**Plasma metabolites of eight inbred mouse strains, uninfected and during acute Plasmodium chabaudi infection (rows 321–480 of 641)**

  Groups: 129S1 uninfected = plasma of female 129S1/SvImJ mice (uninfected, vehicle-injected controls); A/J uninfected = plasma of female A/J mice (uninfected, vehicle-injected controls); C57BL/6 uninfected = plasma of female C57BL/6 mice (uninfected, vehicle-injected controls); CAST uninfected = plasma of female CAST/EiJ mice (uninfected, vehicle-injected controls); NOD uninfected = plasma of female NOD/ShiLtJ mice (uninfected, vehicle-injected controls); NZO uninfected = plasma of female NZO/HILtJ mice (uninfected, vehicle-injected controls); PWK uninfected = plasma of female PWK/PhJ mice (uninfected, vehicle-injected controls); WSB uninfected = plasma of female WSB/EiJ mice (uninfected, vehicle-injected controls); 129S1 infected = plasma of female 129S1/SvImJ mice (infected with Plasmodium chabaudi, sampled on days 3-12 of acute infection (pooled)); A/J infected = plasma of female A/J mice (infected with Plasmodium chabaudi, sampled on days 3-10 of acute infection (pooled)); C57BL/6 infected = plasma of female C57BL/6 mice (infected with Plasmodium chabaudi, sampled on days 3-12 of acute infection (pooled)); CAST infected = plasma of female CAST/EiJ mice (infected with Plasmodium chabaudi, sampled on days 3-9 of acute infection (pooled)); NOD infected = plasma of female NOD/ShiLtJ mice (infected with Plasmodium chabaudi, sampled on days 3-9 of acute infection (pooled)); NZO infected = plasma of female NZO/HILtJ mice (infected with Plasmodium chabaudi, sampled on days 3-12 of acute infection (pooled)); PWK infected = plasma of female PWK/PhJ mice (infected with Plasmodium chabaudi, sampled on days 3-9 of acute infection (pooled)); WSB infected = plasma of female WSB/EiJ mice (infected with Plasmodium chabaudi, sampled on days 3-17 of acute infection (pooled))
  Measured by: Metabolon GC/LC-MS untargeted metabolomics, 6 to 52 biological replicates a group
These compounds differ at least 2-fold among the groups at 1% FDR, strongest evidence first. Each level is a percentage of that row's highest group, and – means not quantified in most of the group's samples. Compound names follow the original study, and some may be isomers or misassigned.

| Molecule | 129S1 uninfected | A/J uninfected | C57BL/6 uninfected | CAST uninfected | NOD uninfected | NZO uninfected | PWK uninfected | WSB uninfected | 129S1 infected | A/J infected | C57BL/6 infected | CAST infected | NOD infected | NZO infected | PWK infected | WSB infected |
| --- | --- | --- | --- | --- | --- | --- | --- | --- | --- | --- | --- | --- | --- | --- | --- | --- |
| SM 33:1;O2 (tentative) | 83 | 43 | 28 | 44 | 42 | 55 | 78 | 76 | 52 | 37 | 28 | 49 | 38 | 37 | 100 | 73 |
| Stearidonic acid | 55 | 81 | 33 | 25 | 53 | 35 | 26 | 100 | 42 | 88 | 41 | 40 | 59 | 47 | 31 | 82 |
| 4-Acetylphenol sulfate | 27 | 26 | 31 | 27 | 27 | 100 | 26 | 26 | 26 | 26 | 28 | 29 | 29 | 58 | 28 | 26 |
| SM 40:3;O2 (tentative) | 97 | 47 | 41 | 28 | 50 | 65 | 41 | 62 | 100 | 64 | 61 | 37 | 68 | 61 | 63 | 64 |
| CAR 24:0 (tentative) | 52 | 28 | 34 | 36 | 33 | 61 | 61 | 37 | 43 | 36 | 43 | 44 | 39 | 85 | 100 | 41 |
| PC P-16:0/16:0 (tentative) | 100 | 60 | 46 | 33 | 56 | 73 | 50 | 70 | 59 | 37 | 45 | 28 | 43 | 44 | 54 | 52 |
| CAR 5:0 | 63 | 63 | 40 | 49 | 82 | 66 | 52 | 28 | 71 | 65 | 48 | 75 | 100 | 67 | 79 | 44 |
| MG 22:6 (tentative) | 12 | 63 | 11 | 13 | 20 | 11 | 11 | 11 | 30 | 100 | 35 | 48 | 47 | 39 | 14 | 13 |
| Homostachydrine (tentative) | 44 | 57 | 36 | 54 | 100 | 47 | 78 | 22 | 39 | 15 | 29 | 66 | 62 | 37 | 66 | 33 |
| 3-Methylglutaconic acid | 57 | 71 | 60 | 63 | 48 | 35 | 64 | 81 | 55 | 54 | 46 | 61 | 57 | 29 | 96 | 100 |
| gamma-Glutamylmethionine | 68 | 50 | 91 | 34 | 74 | 69 | 49 | 29 | 97 | 74 | 93 | 34 | 98 | 100 | 43 | 43 |
| LPE 16:0 | 57 | 47 | 33 | 36 | 33 | 85 | 29 | 44 | 56 | 56 | 48 | 42 | 44 | 100 | 41 | 43 |
| LPE 18:1 | 56 | 48 | 52 | 31 | 42 | 100 | 32 | 47 | 57 | 42 | 48 | 29 | 48 | 84 | 42 | 48 |
| Nonadecanedioic acid | 49 | 44 | 36 | 32 | 45 | 43 | 36 | 90 | 48 | 49 | 39 | 50 | 50 | 50 | 28 | 100 |
| LPE 18:0 (tentative) | 40 | 45 | 38 | 52 | 41 | 92 | 29 | 46 | 49 | 55 | 45 | 52 | 45 | 100 | 50 | 49 |
| trans-2-Hexenoylglycine | 14 | 70 | 41 | 14 | 15 | 14 | 27 | 14 | 15 | 100 | 63 | 49 | 33 | 16 | 53 | 14 |
| PE 18:1/22:6 (tentative) | 86 | 67 | 37 | 39 | 47 | 86 | 95 | 80 | 95 | 91 | 53 | 29 | 77 | 100 | 98 | 54 |
| Guaiacol sulfate | 40 | 20 | 94 | 85 | 22 | 100 | 34 | 15 | 39 | 37 | 61 | 81 | 25 | 60 | 36 | 15 |
| PC 16:0/18:0 | 53 | 58 | 51 | 34 | 58 | 100 | 58 | 39 | 54 | 47 | 45 | 29 | 52 | 81 | 65 | 38 |
| Myristic acid | 57 | 62 | 32 | 26 | 54 | 61 | 37 | 100 | 37 | 64 | 43 | 43 | 46 | 55 | 36 | 91 |
| Daidzein sulfate | 32 | 27 | 43 | 100 | 33 | 86 | 53 | 14 | 28 | 6 | 24 | 30 | 35 | 41 | 39 | 31 |
| CAR 10:1 | 58 | 66 | 46 | 31 | 81 | 45 | 78 | 30 | 56 | 78 | 61 | 52 | 74 | 54 | 100 | 33 |
| MG 18:3 | 48 | 52 | 37 | 65 | 63 | 51 | 8 | 48 | 74 | 64 | 49 | 100 | 75 | 88 | 33 | 54 |
| SM 40:2;O2 (tentative) | 100 | 56 | 42 | 30 | 34 | 87 | 62 | 95 | 75 | 45 | 42 | 30 | 38 | 71 | 66 | 88 |
| CAR 6:0;OH | 33 | 31 | 30 | 30 | 35 | 40 | 63 | 46 | 38 | 53 | 38 | 37 | 43 | 47 | 100 | 42 |
| N-Acetylthreonine | 42 | 37 | 46 | 56 | 51 | 47 | 72 | 30 | 60 | 48 | 65 | 69 | 60 | 60 | 100 | 40 |
| CAR 18:2 (tentative) | 24 | 37 | 20 | 14 | 25 | 56 | 63 | 39 | 24 | 52 | 35 | 34 | 25 | 52 | 100 | 36 |
| PI 16:0/20:4 (tentative) | 66 | 49 | 34 | 30 | 54 | 100 | 39 | 45 | 69 | 59 | 45 | 34 | 59 | 97 | 53 | 45 |
| LPE 18:0 | 46 | 38 | 31 | 37 | 34 | 91 | 30 | 43 | 46 | 48 | 43 | 44 | 39 | 100 | 49 | 44 |
| Cer 18:1;O2/17:0 (tentative) | 24 | 23 | 21 | 22 | 37 | 100 | 34 | 22 | 28 | 25 | 43 | 22 | 38 | 77 | 78 | 32 |
| MG 20:3 | 61 | 70 | 36 | 47 | 62 | 52 | 11 | 31 | 83 | 98 | 57 | 63 | 100 | 79 | 39 | 43 |
| LPE P-16:0 (tentative) | 58 | 44 | 37 | 30 | 50 | 80 | 33 | 43 | 65 | 53 | 54 | 34 | 53 | 100 | 53 | 48 |
| PC P-16:0/18:2 (tentative) | 80 | 36 | 57 | 27 | 48 | 100 | 39 | 52 | 59 | 31 | 38 | 22 | 38 | 44 | 19 | 48 |
| CAR 16:1 (tentative) | 32 | 57 | 27 | 11 | 33 | 62 | 34 | 36 | 41 | 100 | 43 | 38 | 47 | 65 | 34 | 34 |
| CAR 22:0 (tentative) | 52 | 27 | 30 | 29 | 31 | 46 | 55 | 33 | 47 | 41 | 48 | 47 | 42 | 63 | 100 | 40 |
| Tiglylglycine | 49 | 75 | 67 | 63 | 82 | 64 | 36 | 30 | 63 | 94 | 63 | 100 | 80 | 71 | 71 | 32 |
| CAR 18:1 | 42 | 70 | 40 | 22 | 47 | 70 | 33 | 32 | 50 | 100 | 67 | 52 | 56 | 79 | 35 | 33 |
| PE 16:0/20:4 (tentative) | 60 | 56 | 31 | 42 | 31 | 89 | 62 | 46 | 66 | 60 | 52 | 40 | 53 | 100 | 82 | 43 |
| Suberic acid | 84 | 81 | 64 | 73 | 81 | 100 | 48 | 31 | 61 | 84 | 67 | 69 | 77 | 80 | 62 | 35 |
| PC 18:1/22:6 (tentative) | 86 | 82 | 69 | 31 | 59 | 79 | 54 | 44 | 100 | 81 | 71 | 36 | 74 | 80 | 58 | 49 |
| Cysteine-glutathione disulfide | 56 | 65 | 62 | 37 | 90 | 96 | 60 | 31 | 63 | 40 | 64 | 41 | 85 | 100 | 58 | 37 |
| PE P-16:0/18:1 (tentative) | 100 | 68 | 52 | 39 | 79 | 90 | 77 | 65 | 72 | 44 | 40 | 31 | 65 | 62 | 59 | 59 |
| PE P-18:0/20:4 (tentative) | 70 | 56 | 63 | 33 | 61 | 100 | 40 | 50 | 64 | 48 | 52 | 31 | 56 | 71 | 46 | 51 |
| Sphingadienine | 17 | 30 | 23 | 29 | 32 | 56 | 100 | 34 | 14 | 16 | 16 | 21 | 22 | 31 | 28 | 45 |
| Retinol | 84 | 85 | 79 | 36 | 92 | 68 | 47 | 39 | 98 | 76 | 71 | 31 | 66 | 100 | 47 | 47 |
| LPI 18:2 (tentative) | 80 | 57 | 65 | 53 | 77 | 100 | 27 | 53 | 62 | 43 | 38 | 36 | 62 | 49 | 20 | 51 |
| Biliverdin | 19 | 28 | 13 | 12 | 26 | 19 | 37 | 29 | 35 | 37 | 30 | 55 | 28 | 67 | 100 | 21 |
| gamma-Glutamylglycine | 62 | 65 | 98 | 39 | 93 | 60 | 50 | 31 | 94 | 76 | 100 | 32 | 97 | 99 | 62 | 41 |
| 7-Methylguanine | 49 | 49 | 46 | 42 | 61 | 79 | 52 | 32 | 67 | 70 | 64 | 60 | 62 | 100 | 59 | 46 |
| Methyl glucopyranoside | 32 | 45 | 61 | 78 | 63 | 41 | 63 | 81 | 41 | 37 | 36 | 100 | 68 | 39 | 68 | 89 |
| Cholesterol | 57 | 38 | 33 | 32 | 35 | 95 | 38 | 35 | 50 | 49 | 54 | 39 | 47 | 100 | 62 | 34 |
| CAR 22:1 (tentative) | 36 | 12 | 19 | 30 | 26 | 26 | 50 | 38 | 40 | 30 | 38 | 61 | 41 | 44 | 100 | 41 |
| LPE P-18:0 (tentative) | 49 | 45 | 47 | 37 | 52 | 80 | 40 | 52 | 62 | 53 | 64 | 32 | 57 | 100 | 65 | 59 |
| 3-Hydroxypyridine sulfate | 24 | 28 | 100 | 57 | 63 | 74 | 24 | 23 | 24 | 24 | 65 | 42 | 64 | 69 | 28 | 24 |
| SM 38:1;O2 (tentative) | 83 | 54 | 34 | 32 | 35 | 55 | 55 | 100 | 60 | 50 | 42 | 35 | 38 | 50 | 72 | 90 |
| Ribitol | 66 | 74 | 75 | 55 | 70 | 100 | 67 | 46 | 74 | 79 | 75 | 54 | 80 | 99 | 64 | 27 |
| Glycerol | 61 | 64 | 48 | 53 | 57 | 96 | 79 | 85 | 40 | 53 | 32 | 42 | 56 | 71 | 45 | 100 |
| SM 35:1;O2 | 98 | 52 | 35 | 32 | 55 | 74 | 55 | 82 | 68 | 51 | 47 | 40 | 52 | 58 | 100 | 73 |
| 4-Methoxyphenol sulfate | 48 | 19 | 69 | 81 | 26 | 100 | 19 | 19 | 28 | 19 | 25 | 21 | 23 | 82 | 22 | 19 |
| C-Glycosyltryptophan | 46 | 56 | 50 | 37 | 60 | 53 | 64 | 32 | 66 | 86 | 79 | 58 | 76 | 97 | 100 | 39 |
| FA 22:1 | 91 | 32 | 33 | 87 | 77 | 35 | 89 | 93 | 59 | 33 | 38 | 79 | 45 | 41 | 44 | 100 |
| SM 42:2;O2 (tentative) | 57 | 42 | 40 | 35 | 39 | 100 | 49 | 32 | 57 | 49 | 47 | 42 | 45 | 77 | 76 | 38 |
| LPE P-18:1 (tentative) | 65 | 54 | 59 | 32 | 61 | 92 | 51 | 46 | 68 | 63 | 65 | 38 | 71 | 100 | 79 | 59 |
| LPI 16:0 | 52 | 53 | 41 | 45 | 50 | 100 | 36 | 39 | 79 | 68 | 51 | 32 | 65 | 96 | 41 | 49 |
| FAD | 58 | 54 | 53 | 60 | 53 | 57 | 56 | 33 | 89 | 89 | 100 | 93 | 79 | 88 | 87 | 37 |
| 5-Methyluridine | 47 | 51 | 49 | 100 | 59 | 55 | 79 | 91 | 37 | 32 | 41 | 80 | 36 | 43 | 91 | 91 |
| EPA | 57 | 100 | 43 | 49 | 59 | 90 | 32 | 53 | 55 | 93 | 41 | 80 | 59 | 80 | 34 | 62 |
| Homovanillic acid sulfate | 30 | 37 | 54 | 54 | 24 | 46 | 42 | 53 | 27 | 19 | 34 | 100 | 24 | 28 | 88 | 65 |
| CAR 16:0;OH | 23 | 36 | 18 | 21 | 26 | 42 | 49 | 51 | 27 | 56 | 32 | 57 | 28 | 52 | 100 | 46 |
| SM 32:1;O2 (tentative) | 72 | 45 | 33 | 40 | 38 | 72 | 74 | 61 | 65 | 52 | 40 | 43 | 45 | 67 | 100 | 63 |
| Glycerophosphoglycerol | 42 | 82 | 37 | 95 | 38 | 23 | 56 | 100 | 36 | 45 | 16 | 48 | 37 | 22 | 80 | 71 |
| PE P-16:0/20:4 (tentative) | 100 | 44 | 44 | 36 | 67 | 73 | 43 | 47 | 83 | 42 | 43 | 34 | 63 | 64 | 45 | 50 |
| Glycolic acid | 12 | 100 | 79 | 53 | 76 | 30 | 11 | 65 | 12 | 62 | 37 | 50 | 71 | 20 | 45 | 61 |
| DG 18:0_18:2 (tentative) | 41 | 32 | 17 | 100 | 54 | 39 | 53 | 46 | 49 | 50 | 52 | 92 | 75 | 57 | 82 | 58 |
| gamma-Glutamylalanine | 43 | 22 | 61 | 22 | 33 | 52 | 22 | 23 | 73 | 50 | 67 | 21 | 100 | 100 | 24 | 41 |
| FA 14:2 (tentative) | 36 | 49 | 29 | 26 | 42 | 28 | 41 | 100 | 31 | 72 | 41 | 67 | 46 | 27 | 61 | 85 |
| HexCer 38:1;O2 (tentative) | 47 | 74 | 72 | 34 | 47 | 100 | 35 | 44 | 41 | 52 | 68 | 35 | 39 | 79 | 37 | 38 |
| PC 18:2/20:4 (tentative) | 69 | 78 | 63 | 42 | 61 | 100 | 49 | 35 | 58 | 49 | 51 | 32 | 58 | 64 | 46 | 39 |
| 2S,3R-Dihydroxybutyric acid | 44 | 55 | 69 | 29 | 49 | 21 | 18 | 100 | 50 | 69 | 99 | 54 | 53 | 25 | 62 | 8 |
| Ectoine | 24 | 38 | 51 | 9 | 51 | 55 | 42 | 19 | 20 | 9 | 24 | 43 | 14 | 100 | 12 | 10 |
| FA 12:2 (tentative) | 41 | 39 | 32 | 33 | 59 | 30 | 34 | 100 | 35 | 44 | 53 | 67 | 44 | 30 | 36 | 93 |
| Sulfate (tentative) | 43 | 49 | 54 | 34 | 65 | 58 | 47 | 35 | 65 | 89 | 72 | 49 | 76 | 100 | 70 | 38 |
| CAR 20:0 (tentative) | 31 | 22 | 19 | 25 | 17 | 16 | 48 | 33 | 25 | 25 | 29 | 52 | 28 | 31 | 100 | 30 |
| Phosphocholine | 39 | 39 | 42 | 41 | 41 | 44 | 96 | 30 | 36 | 38 | 42 | 46 | 59 | 57 | 100 | 32 |
| SM 18:2;O2/18:1 (tentative) | 85 | 62 | 45 | 27 | 52 | 100 | 40 | 60 | 87 | 91 | 68 | 34 | 60 | 87 | 76 | 59 |
| gamma-Glutamyltyrosine | 45 | 31 | 52 | 28 | 41 | 58 | 24 | 25 | 45 | 51 | 62 | 35 | 54 | 100 | 37 | 42 |
| 3-Methylhistidine | 50 | 75 | 74 | 44 | 68 | 35 | 61 | 51 | 57 | 100 | 89 | 65 | 90 | 43 | 88 | 60 |
| Stachydrine | 62 | 82 | 74 | 100 | 89 | 85 | 98 | 28 | 89 | 18 | 51 | 65 | 78 | 77 | 96 | 37 |
| Erythronic acid (tentative) | 53 | 73 | 49 | 63 | 40 | 36 | 56 | 81 | 53 | 63 | 52 | 64 | 47 | 35 | 100 | 95 |
| PE 18:1/20:4 (tentative) | 69 | 65 | 49 | 43 | 41 | 97 | 98 | 64 | 80 | 55 | 60 | 35 | 59 | 85 | 100 | 54 |
| 3,4-Dihydroxybutyric acid | 41 | 55 | 42 | 28 | 34 | 32 | 32 | 56 | 74 | 96 | 64 | 56 | 62 | 60 | 100 | 81 |
| 2-Hydroxyoctanoic acid | 44 | 56 | 100 | 78 | 58 | 63 | 37 | 57 | 40 | 42 | 85 | 55 | 66 | 57 | 28 | 69 |
| FA 22:5 | 45 | 88 | 40 | 32 | 69 | 47 | 36 | 45 | 52 | 100 | 62 | 49 | 73 | 46 | 51 | 52 |
| 3-Hydroxypropylmercapturic acid | 53 | 87 | 97 | 44 | 44 | 64 | 48 | 36 | 88 | 100 | 97 | 58 | 70 | 62 | 90 | 36 |
| N-Acetylneuraminic acid | 45 | 65 | 70 | 36 | 36 | 53 | 53 | 48 | 57 | 59 | 100 | 38 | 39 | 58 | 77 | 42 |
| N2,N6-Diacetyllysine | 51 | 73 | 62 | 65 | 61 | 100 | 36 | 41 | 52 | 65 | 51 | 66 | 63 | 84 | 42 | 46 |
| SM 42:3;O2 (tentative) | 87 | 58 | 53 | 36 | 56 | 100 | 59 | 45 | 98 | 70 | 77 | 48 | 61 | 97 | 85 | 50 |
| Ethylmalonic acid | 100 | 69 | 41 | 73 | 48 | 39 | 41 | 88 | 94 | 59 | 36 | 89 | 52 | 38 | 65 | 87 |
| Cer 38:1;O2 (tentative) | 45 | 61 | 36 | 49 | 39 | 83 | 60 | 59 | 52 | 58 | 70 | 36 | 40 | 100 | 74 | 61 |
| 5-Hydroxyindoleacetic acid | 72 | 80 | 71 | 27 | 65 | 81 | 78 | 78 | 62 | 59 | 59 | 39 | 67 | 58 | 100 | 70 |
| SM 31:1;O2 (tentative) | 100 | 31 | 30 | 30 | 32 | 92 | 60 | 38 | 59 | 32 | 31 | 29 | 37 | 59 | 58 | 53 |
| IMP | 32 | 100 | 10 | 24 | 34 | 41 | 47 | 83 | 34 | 52 | 13 | 7 | 12 | 12 | 6 | 41 |
| CAR 20:1 (tentative) | 23 | 34 | 19 | 22 | 33 | 44 | 44 | 32 | 26 | 42 | 35 | 44 | 32 | 45 | 100 | 32 |
| Corticosterone | 53 | 46 | 29 | 43 | 18 | 27 | 33 | 59 | 27 | 31 | 26 | 46 | 31 | 18 | 28 | 100 |
| 1-Methyl-4-imidazoleacetic acid | 54 | 53 | 52 | 40 | 66 | 59 | 42 | 36 | 78 | 93 | 93 | 70 | 100 | 90 | 65 | 39 |
| Asparagine | 67 | 61 | 97 | 65 | 83 | 72 | 49 | 37 | 94 | 91 | 100 | 58 | 99 | 86 | 72 | 39 |
| N-Acetylglutamic acid | 60 | 42 | 100 | 53 | 48 | 96 | 53 | 41 | 51 | 36 | 88 | 54 | 31 | 63 | 63 | 53 |
| SM 18:1;O2/24:0 | 66 | 54 | 46 | 39 | 42 | 100 | 73 | 55 | 51 | 43 | 41 | 37 | 40 | 64 | 75 | 60 |
| 2-Butenoylglycine | 36 | 73 | 46 | 14 | 49 | 47 | 20 | 40 | 32 | 100 | 58 | 32 | 45 | 42 | 34 | 27 |
| Pantothenic acid | 37 | 85 | 54 | 66 | 52 | 56 | 63 | 41 | 46 | 100 | 62 | 75 | 64 | 61 | 93 | 50 |
| PE 18:0/18:2 (tentative) | 60 | 44 | 36 | 66 | 42 | 95 | 59 | 71 | 60 | 43 | 64 | 52 | 59 | 100 | 79 | 65 |
| LPG 18:2 (tentative) | 69 | 68 | 49 | 35 | 70 | 73 | 52 | 100 | 77 | 69 | 57 | 47 | 69 | 70 | 65 | 92 |
| 3-Phosphoglyceric acid | 29 | 38 | 33 | 29 | 54 | 100 | 62 | 29 | 22 | 23 | 24 | 18 | 37 | 53 | 42 | 22 |
| Tauromuricholic acid | 17 | 11 | 16 | 32 | 7 | 7 | 7 | 11 | 34 | 45 | 100 | 65 | 33 | 57 | 25 | 12 |
| N-Acetyl-beta-alanine | 31 | 45 | 49 | 55 | 40 | 35 | 43 | 33 | 66 | 66 | 97 | 100 | 55 | 69 | 60 | 38 |
| Creatine | 42 | 63 | 72 | 42 | 57 | 64 | 38 | 39 | 64 | 100 | 82 | 58 | 73 | 86 | 68 | 40 |
| CAR 10:0 | 48 | 64 | 29 | 22 | 52 | 69 | 74 | 51 | 46 | 92 | 52 | 61 | 71 | 70 | 100 | 54 |
| CAR 3:0 | 57 | 83 | 63 | 69 | 99 | 93 | 67 | 38 | 61 | 90 | 63 | 71 | 100 | 98 | 73 | 59 |
| Deoxycarnitine | 39 | 65 | 71 | 77 | 81 | 52 | 61 | 40 | 54 | 66 | 78 | 100 | 91 | 62 | 84 | 44 |
| LPC 24:0 | 93 | 56 | 54 | 56 | 39 | 100 | 41 | 66 | 69 | 54 | 55 | 58 | 43 | 69 | 56 | 67 |
| 2-Hydroxystearic acid | 92 | 79 | 56 | 45 | 81 | 78 | 40 | 59 | 94 | 87 | 73 | 50 | 100 | 75 | 47 | 39 |
| SM 18:2;O2/24:2 (tentative) | 87 | 62 | 58 | 39 | 63 | 66 | 56 | 41 | 100 | 78 | 84 | 54 | 64 | 72 | 85 | 52 |
| FA 22:2 | 84 | 61 | 39 | 78 | 70 | 44 | 74 | 72 | 82 | 83 | 74 | 100 | 81 | 51 | 94 | 82 |
| N-Oleoyltaurine | 41 | 75 | 41 | 31 | 49 | 62 | 82 | 80 | 44 | 100 | 66 | 42 | 62 | 60 | 83 | 86 |
| 2,3-Dihydroxyisovaleric acid | 44 | 25 | 100 | 94 | 72 | 52 | 41 | 24 | 77 | 19 | 53 | 44 | 86 | 45 | 60 | 36 |
| LPI 18:1 | 40 | 25 | 47 | 29 | 44 | 100 | 26 | 15 | 40 | 23 | 30 | 15 | 35 | 40 | 17 | 29 |
| Glycerophosphocholine | 47 | 50 | 43 | 49 | 58 | 100 | 46 | 48 | 51 | 40 | 40 | 41 | 48 | 88 | 57 | 47 |
| FA 16:2 | 73 | 69 | 33 | 42 | 84 | 32 | 59 | 96 | 56 | 100 | 58 | 91 | 89 | 36 | 89 | 85 |
| 5'-Methylthioadenosine | 50 | 40 | 44 | 41 | 59 | 57 | 55 | 40 | 63 | 55 | 54 | 54 | 65 | 94 | 100 | 45 |
| Mannitol or Sorbitol | 54 | 68 | 53 | 69 | 60 | 68 | 60 | 79 | 43 | 33 | 33 | 45 | 45 | 38 | 41 | 100 |
| FA 10:1 (tentative) | 57 | 31 | 41 | 50 | 87 | 35 | 47 | 66 | 41 | 29 | 49 | 100 | 57 | 34 | 31 | 82 |
| Xanthurenic acid | 59 | 33 | 55 | 100 | 88 | 88 | 30 | 8 | 52 | 38 | 59 | 88 | 75 | 69 | 35 | 35 |
| SM 38:2;O2 (tentative) | 97 | 66 | 48 | 48 | 41 | 63 | 57 | 100 | 69 | 52 | 45 | 45 | 42 | 52 | 64 | 93 |
| Carotene diol | 56 | 47 | 67 | 37 | 59 | 100 | 33 | 45 | 41 | 35 | 43 | 27 | 52 | 53 | 19 | 54 |
| 3-Hydroxydecanoic acid | 31 | 54 | 29 | 18 | 54 | 42 | 64 | 100 | 38 | 59 | 42 | 49 | 48 | 39 | 67 | 76 |
| Methionine | 65 | 64 | 90 | 100 | 75 | 67 | 64 | 41 | 84 | 73 | 89 | 68 | 92 | 78 | 75 | 50 |
| SM 18:1;O2/22:0 (tentative) | 86 | 59 | 44 | 42 | 41 | 100 | 75 | 87 | 62 | 54 | 45 | 42 | 45 | 72 | 89 | 88 |
| FA 20:0 | 60 | 56 | 49 | 81 | 68 | 45 | 100 | 80 | 50 | 46 | 43 | 70 | 50 | 41 | 64 | 93 |
| FA 7:1;DC (tentative) | 77 | 100 | 37 | 54 | 45 | 19 | 34 | 81 | 49 | 55 | 30 | 56 | 36 | 17 | 48 | 64 |
| DHA | 49 | 94 | 36 | 37 | 72 | 63 | 41 | 40 | 48 | 100 | 51 | 62 | 73 | 60 | 52 | 45 |
| Nonadecanoic acid | 100 | 63 | 47 | 83 | 75 | 53 | 43 | 81 | 64 | 51 | 41 | 86 | 60 | 44 | 53 | 90 |
| LPG 16:0 (tentative) | 62 | 60 | 71 | 44 | 63 | 82 | 48 | 82 | 71 | 76 | 70 | 37 | 72 | 82 | 58 | 100 |
| 3-Hydroxy-2-ethylpropionic acid | 47 | 51 | 42 | 28 | 42 | 37 | 58 | 68 | 47 | 54 | 43 | 78 | 59 | 40 | 100 | 90 |
| Phenol sulfate | 20 | 36 | 100 | 25 | 23 | 74 | 41 | 29 | 31 | 33 | 60 | 18 | 28 | 62 | 40 | 16 |
| Salicylic acid | 16 | 20 | 39 | 100 | 26 | 38 | 14 | 12 | 17 | 13 | 27 | 50 | 18 | 29 | 15 | 12 |
| Putrescine | 29 | 48 | 48 | 42 | 54 | 48 | 46 | 40 | 65 | 84 | 89 | 82 | 100 | 90 | 69 | 67 |
| MG 20:4 | 44 | 61 | 25 | 55 | 50 | 50 | 15 | 42 | 54 | 81 | 58 | 100 | 92 | 49 | 44 | 37 |
| PE 18:1/18:2 (tentative) | 75 | 42 | 45 | 50 | 39 | 100 | 67 | 82 | 73 | 39 | 65 | 40 | 67 | 80 | 82 | 69 |
| N-Formylmethionine | 50 | 59 | 76 | 53 | 65 | 64 | 100 | 43 | 54 | 60 | 70 | 56 | 67 | 63 | 98 | 53 |
| Imidazoleacetic acid | 55 | 70 | 55 | 100 | 52 | 33 | 56 | 43 | 50 | 61 | 46 | 89 | 78 | 33 | 98 | 44 |
| ADP-ribose | 32 | 84 | 33 | 49 | 83 | 84 | 100 | 59 | 21 | 17 | 19 | 28 | 30 | 39 | 73 | 39 |
| FA 20:2 | 69 | 83 | 38 | 65 | 93 | 54 | 75 | 58 | 71 | 96 | 70 | 100 | 97 | 54 | 96 | 68 |
| LPC 18:3 (tentative) | 29 | 43 | 54 | 39 | 41 | 100 | 39 | 44 | 32 | 29 | 37 | 33 | 38 | 57 | 45 | 43 |
| gamma-Glutamyl-epsilon-lysine | 32 | 47 | 87 | 48 | 10 | 52 | 58 | 13 | 13 | 71 | 79 | 76 | 100 | 12 | 64 | 18 |
| Serine | 72 | 86 | 90 | 91 | 91 | 73 | 46 | 44 | 87 | 86 | 88 | 70 | 100 | 77 | 63 | 59 |
| Lactic acid | 53 | 77 | 60 | 64 | 58 | 44 | 70 | 94 | 55 | 66 | 50 | 67 | 66 | 44 | 90 | 100 |
| Carnitine | 54 | 58 | 62 | 61 | 68 | 69 | 84 | 41 | 69 | 50 | 67 | 55 | 78 | 81 | 100 | 49 |
| SM 36:2;O2 | 83 | 58 | 47 | 44 | 46 | 100 | 52 | 82 | 64 | 60 | 62 | 47 | 47 | 79 | 64 | 81 |
| Genistein sulfate (tentative) | 47 | 43 | 46 | 53 | 52 | 100 | 35 | 16 | 37 | 10 | 34 | 18 | 54 | 49 | 18 | 30 |
| DG 18:1_20:4 (tentative) | 29 | 38 | 41 | 29 | 28 | 35 | 33 | 29 | 55 | 100 | 90 | 33 | 57 | 63 | 48 | 30 |